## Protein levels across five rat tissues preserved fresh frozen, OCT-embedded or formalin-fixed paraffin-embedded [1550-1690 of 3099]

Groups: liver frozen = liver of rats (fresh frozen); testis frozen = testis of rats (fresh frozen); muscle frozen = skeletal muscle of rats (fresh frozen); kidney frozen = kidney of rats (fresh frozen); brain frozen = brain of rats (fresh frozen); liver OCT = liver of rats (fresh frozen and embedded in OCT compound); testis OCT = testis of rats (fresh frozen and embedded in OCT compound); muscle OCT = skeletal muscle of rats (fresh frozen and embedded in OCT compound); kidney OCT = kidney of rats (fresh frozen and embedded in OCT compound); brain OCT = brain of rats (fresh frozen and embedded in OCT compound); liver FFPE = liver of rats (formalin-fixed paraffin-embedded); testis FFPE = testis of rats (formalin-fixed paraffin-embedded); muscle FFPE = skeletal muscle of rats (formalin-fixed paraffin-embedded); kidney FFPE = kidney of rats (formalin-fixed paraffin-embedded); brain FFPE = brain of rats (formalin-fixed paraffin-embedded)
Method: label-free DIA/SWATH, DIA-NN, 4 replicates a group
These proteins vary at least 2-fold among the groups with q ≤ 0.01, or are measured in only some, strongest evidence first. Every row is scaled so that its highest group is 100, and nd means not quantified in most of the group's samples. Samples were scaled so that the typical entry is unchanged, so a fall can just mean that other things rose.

gene	protein name	liver frozen	testis frozen	muscle frozen	kidney frozen	brain frozen	liver OCT	testis OCT	muscle OCT	kidney OCT	brain OCT	liver FFPE	testis FFPE	muscle FFPE	kidney FFPE	brain FFPE
Gnaz	Guanine nucleotide-binding protein G(z) subunit alpha	nd	11	nd	nd	67	nd	nd	nd	3	100	nd	nd	nd	nd	66
Septin9	Septin-9	31	62	13	29	83	28	58	nd	36	100	14	29	nd	19	43
Psmc2	26S proteasome regulatory subunit 7	70	95	54	46	46	63	89	48	44	56	76	100	84	54	63
Rps25	Small ribosomal subunit protein eS25	100	42	28	56	31	99	57	34	51	32	80	41	29	30	19
Kidins220	Kinase D-interacting substrate of 220 kDa	35	20	91	57	43	24	24	100	23	35	32	25	67	45	25
Sult1b1	Sulfotransferase 1B1	60	20	nd	7	nd	100	7	nd	20	nd	48	nd	nd	12	nd
C1qbp	Complement component 1 Q subcomponent-binding protein, mitochondrial	61	39	99	82	93	60	32	55	74	83	55	35	nd	77	100
Sbno1	Protein strawberry notch homolog 1	nd	5	nd	nd	6	nd	5	100	4	5	nd	8	nd	nd	nd
Me1	NADP-dependent malic enzyme	32	100	25	28	31	22	95	33	25	27	36	63	35	27	31
Plvap	Plasmalemma vesicle-associated protein	nd	nd	nd	41	nd	10	nd	nd	45	nd	nd	nd	nd	30	100
Fyn	Tyrosine-protein kinase Fyn	nd	42	nd	11	79	nd	47	nd	nd	89	68	46	nd	100	70
Hnrnpdl	Heterogeneous nuclear ribonucleoprotein D-like	31	100	32	32	51	30	88	19	38	79	43	69	19	32	55
Gsta5	Glutathione S-transferase alpha-5	100	39	nd	23	nd	36	nd	nd	12	nd	38	33	nd	22	nd
Cisd1	CDGSH iron-sulfur domain-containing protein 1	33	48	100	74	51	31	39	55	62	41	16	22	27	44	28
Sirt5	NAD-dependent protein deacylase sirtuin-5, mitochondrial	16	15	55	24	100	16	13	nd	20	75	17	17	nd	26	57
Orm1	Alpha-1-acid glycoprotein	38	73	19	48	15	66	100	67	57	36	32	29	nd	nd	nd
Sod1	Superoxide dismutase [Cu-Zn]	79	21	18	37	20	65	19	16	37	14	100	26	24	33	18
Cltrn	Collectrin	nd	8	nd	100	nd	nd	nd	nd	54	nd	nd	nd	nd	61	nd
Rraga	Ras-related GTP-binding protein A	26	50	nd	78	96	21	37	nd	75	100	33	40	nd	56	75
Fads2	Acyl-CoA 6-desaturase	100	27	nd	6	18	65	37	nd	nd	18	45	22	nd	nd	nd
Tfam	Transcription factor A, mitochondrial	60	22	100	59	49	57	26	45	67	50	35	19	nd	45	46
Slc4a4	Electrogenic sodium bicarbonate cotransporter 1	nd	nd	nd	86	100	nd	13	nd	65	38	nd	nd	nd	40	57
Csrp3	Cysteine and glycine-rich protein 3	21	73	95	72	100	25	56	20	76	82	13	28	42	57	75
Nudt19	Acyl-coenzyme A diphosphatase NUDT19	37	21	nd	26	34	48	26	nd	31	14	100	41	nd	57	50
Gjb1	Gap junction beta-1 protein	61	nd	nd	nd	27	100	nd	nd	7	nd	44	nd	nd	nd	nd
Atic	Bifunctional purine biosynthesis protein ATIC	46	97	72	51	55	45	100	70	46	43	47	78	64	48	63
Prxl2b	Prostamide/prostaglandin F synthase	24	nd	38	64	55	27	nd	100	62	51	27	nd	64	37	34
Hsd17b12	Very-long-chain 3-oxoacyl-CoA reductase	78	44	nd	26	81	100	40	34	35	66	92	41	nd	22	59
Txn2	Thioredoxin, mitochondrial	55	22	100	38	28	46	16	43	40	33	35	nd	nd	28	nd
Fkbp4	Peptidyl-prolyl cis-trans isomerase FKBP4	100	97	29	30	51	50	82	nd	26	40	46	68	nd	16	37
Asgr1	Asialoglycoprotein receptor 1	100	14	nd	nd	nd	60	nd	nd	nd	nd	39	nd	nd	nd	nd
Ca8	Carbonic anhydrase-related protein	10	nd	nd	4	3	9	nd	nd	nd	3	16	nd	nd	nd	100
Vps33b	Vacuolar protein sorting-associated protein 33B	12	41	nd	44	81	nd	48	nd	42	90	nd	85	nd	40	100
Khsrp	Far upstream element-binding protein 2	53	100	16	52	44	48	98	17	51	54	63	91	nd	46	57
Eif6	Eukaryotic translation initiation factor 6	44	59	36	37	26	55	79	24	50	26	77	100	40	50	41
Copg2	Coatomer subunit gamma-2	42	71	nd	38	33	45	63	nd	34	41	48	100	nd	56	55
Psmb7	Proteasome subunit beta type-7	37	75	35	34	36	43	74	48	36	39	57	100	60	38	52
Ttc36	Tetratricopeptide repeat protein 36	44	nd	nd	40	nd	67	nd	nd	24	nd	100	nd	nd	30	nd
Esrrb	Steroid hormone receptor ERR2	nd	nd	nd	5	83	nd	nd	nd	5	100	5	6	nd	10	4
Tpr	Nucleoprotein TPR	44	64	100	70	38	47	73	21	58	46	69	99	nd	82	94
Qki	KH domain-containing RNA-binding protein QKI	31	95	55	31	100	26	92	nd	27	75	32	81	nd	28	63
Pgam5	Serine/threonine-protein phosphatase PGAM5, mitochondrial	23	53	nd	68	52	45	54	31	59	78	67	100	69	84	91
Fau	Small ribosomal subunit protein eS30	78	44	29	44	23	80	54	29	34	26	100	44	36	30	20
Kynu	Kynureninase	70	nd	nd	30	nd	100	nd	nd	22	nd	86	nd	nd	22	nd
Ppp1r14a	Protein phosphatase 1 regulatory subunit 14A	nd	30	nd	15	100	30	29	nd	nd	60	21	25	nd	nd	55
Mta1	Metastasis-associated protein MTA1	17	49	nd	33	26	13	45	nd	24	37	56	100	nd	56	41
Clpx	ATP-dependent clpX-like chaperone, mitochondrial	92	46	nd	95	35	100	41	nd	88	26	94	31	nd	63	nd
Hnrnpc	Heterogeneous nuclear ribonucleoprotein C	42	76	17	46	37	40	77	10	46	46	67	100	53	48	65
Dlg4	Disks large homolog 4	3	nd	nd	nd	41	nd	nd	nd	nd	100	nd	nd	nd	nd	49
Safb	Scaffold attachment factor B1	30	100	26	33	35	28	86	nd	33	37	27	87	45	37	49
Tsks	Testis-specific serine kinase substrate	nd	91	nd	nd	nd	12	88	nd	nd	nd	nd	100	nd	nd	nd
Strn	Striatin	18	26	nd	28	89	29	30	nd	27	100	34	20	nd	nd	66
Pgpep1	Pyroglutamyl-peptidase 1	30	nd	nd	100	nd	29	nd	nd	92	nd	27	nd	nd	58	nd
Grpel1	GrpE protein homolog 1, mitochondrial	68	35	32	100	45	80	32	nd	77	43	47	29	nd	46	27
Acot12	Acetyl-coenzyme A thioesterase	28	nd	nd	13	71	45	nd	nd	6	71	35	100	nd	nd	nd
Tmem43	Transmembrane protein 43	nd	73	47	28	15	nd	100	88	39	19	nd	100	84	28	29
Tbl3	Transducin beta-like protein 3	nd	nd	nd	11	100	nd	nd	nd	nd	52	nd	nd	nd	nd	nd
Mt3	Metallothionein-3	nd	39	nd	nd	87	nd	13	nd	nd	41	nd	25	nd	nd	100
Rpl27	Large ribosomal subunit protein eL27	82	42	24	46	31	96	60	39	43	33	100	36	43	23	19
Rpl21	Large ribosomal subunit protein eL21	81	43	26	37	23	81	52	29	41	25	100	55	46	37	22
Hibch	3-hydroxyisobutyryl-CoA hydrolase, mitochondrial	61	32	67	81	61	100	35	63	65	54	54	29	82	51	43
Rpl39	Large ribosomal subunit protein eL39	81	14	14	44	30	93	nd	nd	nd	nd	100	16	30	39	22
Gne	Bifunctional UDP-N-acetylglucosamine 2-epimerase/N-acetylmannosamine kinase	100	nd	nd	55	18	62	5	nd	nd	nd	52	nd	nd	9	nd
Ndufaf4	NADH dehydrogenase [ubiquinone] 1 alpha subcomplex assembly factor 4	22	20	85	67	68	34	27	100	54	57	17	14	nd	17	15
Naxe	NAD(P)H-hydrate epimerase	59	100	86	46	47	62	94	81	50	54	59	68	80	33	49
Gps1	COP9 signalosome complex subunit 1	30	94	60	45	92	38	100	99	39	92	25	93	nd	33	61
Rhbg	Ammonium transporter Rh type B	nd	11	nd	33	nd	nd	14	nd	32	nd	nd	34	nd	100	nd
Niban1	Protein Niban 1	nd	100	nd	23	nd	12	67	nd	21	25	nd	57	nd	nd	8
Prkca	Protein kinase C alpha type	21	nd	nd	11	34	21	10	nd	18	100	nd	nd	nd	nd	24
Nek7	Serine/threonine-protein kinase Nek7	11	11	49	21	26	15	9	100	20	20	nd	nd	54	nd	20
Capn3	Calpain-3	nd	17	31	100	29	nd	nd	19	nd	61	41	10	24	nd	23
Ubqln1	Ubiquilin-1	64	74	33	37	62	51	64	nd	29	57	57	100	nd	40	88
Trap1	Heat shock protein 75 kDa, mitochondrial	90	59	44	81	63	100	55	31	72	57	92	77	22	75	55
Nsfl1c	NSFL1 cofactor p47	53	97	77	35	70	45	97	71	39	69	48	100	57	35	75
Cacna1s	Voltage-dependent L-type calcium channel subunit alpha-1S	26	23	84	24	37	18	55	100	39	16	nd	9	97	nd	nd
Gulo	L-gulonolactone oxidase	23	16	19	100	62	50	29	nd	87	nd	20	nd	nd	21	11
Ciapin1	Anamorsin	21	100	54	35	42	15	83	nd	29	30	23	44	nd	35	18
Gorasp2	Golgi reassembly-stacking protein 2	100	84	33	26	29	71	96	nd	29	40	68	80	nd	nd	41
Lima1	LIM domain and actin-binding protein 1	49	14	nd	33	100	50	15	nd	39	nd	49	nd	nd	32	13
Atad1	Outer mitochondrial transmembrane helix translocase	33	45	100	54	63	37	42	56	52	59	26	26	59	42	43
Trip12	E3 ubiquitin-protein ligase TRIP12	23	80	nd	23	23	27	84	nd	26	32	35	100	nd	26	29
Armc10	Armadillo repeat-containing protein 10	42	43	nd	48	69	32	55	nd	43	100	20	33	nd	nd	69
Ceacam1	Cell adhesion molecule CEACAM1	57	nd	nd	28	nd	54	nd	nd	10	nd	100	nd	nd	20	nd
Rpl36a	Large ribosomal subunit protein eL42	100	46	52	45	29	98	55	24	44	30	76	49	29	35	26
Calb1	Calbindin	nd	nd	nd	100	12	nd	nd	nd	52	18	nd	nd	nd	13	30
Dynlt1	Dynein light chain Tctex-type 1	nd	100	nd	14	nd	nd	78	nd	16	nd	nd	74	nd	nd	nd
Phactr1	Phosphatase and actin regulator 1	nd	nd	nd	10	64	nd	nd	nd	3	100	nd	26	nd	nd	58
Stbd1	Starch-binding domain-containing protein 1	31	nd	55	nd	nd	39	nd	100	nd	nd	36	nd	84	nd	nd
Stmn2	Stathmin-2	nd	nd	nd	nd	82	nd	57	nd	5	100	nd	46	nd	nd	19
Oscp1	Protein OSCP1	41	16	nd	27	7	nd	19	nd	nd	9	100	18	nd	33	9
Gckr	Glucokinase regulatory protein	78	nd	nd	nd	nd	100	nd	nd	nd	nd	75	18	nd	nd	nd
Eif5b	Eukaryotic translation initiation factor 5B	53	92	18	42	27	60	100	nd	53	37	42	64	33	39	61
Uqcrc2	Cytochrome b-c1 complex subunit 2, mitochondrial	19	18	100	62	64	28	17	82	47	64	24	19	58	46	54
Agfg1	Arf-GAP domain and FG repeat-containing protein 1	36	100	nd	24	94	21	100	nd	33	96	26	57	nd	nd	58
Akr1c15	Aldo-keto reductase family 1 member C15	50	nd	100	38	29	50	39	41	61	20	31	nd	45	31	10
Mtpn	Myotrophin	27	49	14	26	62	45	60	14	32	100	18	26	nd	10	31
Gas7	Growth arrest-specific protein 7	nd	17	63	nd	28	nd	16	nd	nd	54	nd	19	100	nd	54
Cpox	Oxygen-dependent coproporphyrinogen-III oxidase, mitochondrial	60	26	100	21	21	85	26	61	18	19	97	32	nd	22	19
St6gal1	Beta-galactoside alpha-2,6-sialyltransferase 1	100	nd	nd	nd	nd	69	nd	nd	9	nd	58	nd	nd	nd	nd
Stx1a	Syntaxin-1A	nd	nd	nd	nd	28	nd	8	nd	nd	100	nd	nd	nd	nd	15
Slc16a1	Monocarboxylate transporter 1	81	77	80	74	100	99	91	21	64	68	69	35	nd	6	57
Trim46	Tripartite motif-containing protein 46	nd	nd	nd	nd	16	nd	nd	100	nd	20	nd	nd	nd	nd	28
Bhlhe40	Class E basic helix-loop-helix protein 40	nd	9	99	7	nd	nd	24	100	nd	nd	nd	5	68	7	nd
Lrrc8a	Volume-regulated anion channel subunit LRRC8A	nd	10	nd	30	73	nd	9	nd	23	68	nd	15	nd	28	100
Prkar1a	cAMP-dependent protein kinase type I-alpha regulatory subunit	29	83	69	25	45	20	78	35	31	37	24	100	49	35	68
Snx27	Sorting nexin-27	39	93	59	62	93	43	90	32	53	98	58	100	nd	45	89
Grk2	Beta-adrenergic receptor kinase 1	nd	6	nd	11	66	nd	nd	nd	nd	100	nd	17	nd	nd	83
Eef1d	Elongation factor 1-delta	86	100	72	39	28	65	83	52	35	28	56	81	41	30	28
Mrpl17	Large ribosomal subunit protein bL17m	nd	12	nd	49	42	nd	29	nd	50	29	72	79	nd	100	54
Prpsap2	Phosphoribosyl pyrophosphate synthase-associated protein 2	37	94	nd	41	95	36	79	nd	37	100	45	97	nd	57	99
Mdc1	Mediator of DNA damage checkpoint protein 1	nd	75	nd	5	nd	nd	61	nd	35	nd	nd	100	nd	nd	nd
Ppp1r1a	Protein phosphatase 1 regulatory subunit 1A	nd	nd	100	30	47	nd	nd	83	64	45	nd	nd	nd	15	21
Prepl	Prolyl endopeptidase-like	nd	10	19	nd	100	nd	13	nd	nd	85	nd	9	30	nd	87
Tmem11	Transmembrane protein 11, mitochondrial	39	27	62	42	94	51	36	90	55	100	21	22	55	37	52
Plcb1	1-phosphatidylinositol 4,5-bisphosphate phosphodiesterase beta-1	9	7	nd	11	43	53	6	nd	11	100	18	10	nd	7	55
Psmd2	26S proteasome non-ATPase regulatory subunit 2	57	77	39	41	47	55	81	57	42	49	64	100	85	52	56
Scarb1	Scavenger receptor class B member 1	29	13	nd	nd	nd	39	14	nd	nd	nd	100	25	nd	nd	nd
Psmc3	26S proteasome regulatory subunit 6A	68	100	61	44	45	62	89	76	43	50	55	78	64	38	45
Paf1	RNA polymerase II-associated factor 1 homolog	76	59	nd	28	24	33	49	nd	27	nd	nd	100	nd	nd	nd
Ppp1r2	Protein phosphatase inhibitor 2	nd	100	38	nd	37	13	94	79	13	28	nd	28	nd	nd	15
Sec13	Protein SEC13 homolog	100	56	nd	54	29	84	49	nd	52	31	85	53	nd	57	42
L1cam	Neural cell adhesion molecule L1	nd	nd	nd	8	96	nd	nd	nd	nd	100	nd	nd	nd	nd	89
Eif2b5	Translation initiation factor eIF2B subunit epsilon	33	49	nd	21	24	25	52	nd	23	26	31	100	nd	36	44
Rpl17	Large ribosomal subunit protein uL22	100	49	35	36	22	60	36	22	29	24	77	49	34	35	24
Abcb1	ATP-dependent translocase ABCB1	nd	19	nd	89	66	nd	16	nd	99	56	66	nd	nd	100	82
H1-6	Histone H1t	nd	65	nd	nd	nd	nd	100	nd	nd	nd	nd	16	nd	nd	nd
Dhcr24	Delta(24)-sterol reductase	51	17	nd	nd	nd	100	27	nd	nd	nd	53	nd	nd	nd	nd
Hgs	Hepatocyte growth factor-regulated tyrosine kinase substrate	36	38	nd	52	95	33	41	nd	57	100	24	36	nd	55	66
Psmc1	26S proteasome regulatory subunit 4	72	100	59	50	50	69	98	66	50	57	53	63	54	32	40
Cdh1	Cadherin-1	30	nd	nd	45	nd	21	nd	nd	50	nd	54	nd	nd	100	nd
Ugt2b	UDP-glucuronosyltransferase 2B2	100	nd	nd	nd	nd	80	nd	nd	nd	nd	20	nd	nd	nd	nd
Pde12	2',5'-phosphodiesterase 12	23	22	nd	52	33	31	17	nd	46	32	54	29	nd	100	71
Ggcx	Vitamin K-dependent gamma-carboxylase	50	nd	nd	nd	nd	100	nd	nd	7	nd	54	nd	nd	nd	nd
Cd99l2	CD99 antigen-like protein 2	15	10	nd	27	100	16	7	nd	17	75	nd	nd	nd	nd	21
Pex14	Peroxisomal membrane protein PEX14	100	100	nd	23	50	76	65	nd	32	43	71	99	nd	nd	57
Adh4	All-trans-retinol dehydrogenase [NAD(+)] ADH4	19	nd	nd	nd	nd	100	nd	nd	nd	nd	51	nd	nd	nd	nd
Lrrc57	Leucine-rich repeat-containing protein 57	nd	26	nd	17	59	12	27	nd	18	100	nd	25	nd	nd	35
Bcam	Basal cell adhesion molecule	nd	17	35	57	17	100	22	47	52	13	13	24	72	85	34
Myo5a	Unconventional myosin-Va	nd	15	nd	8	89	nd	8	nd	9	100	nd	nd	nd	nd	73
Timm9	Mitochondrial import inner membrane translocase subunit Tim9	31	24	52	66	90	46	24	nd	68	100	30	nd	nd	nd	30
Nucb2	Nucleobindin-2	100	38	10	13	11	79	40	nd	15	15	55	31	nd	43	nd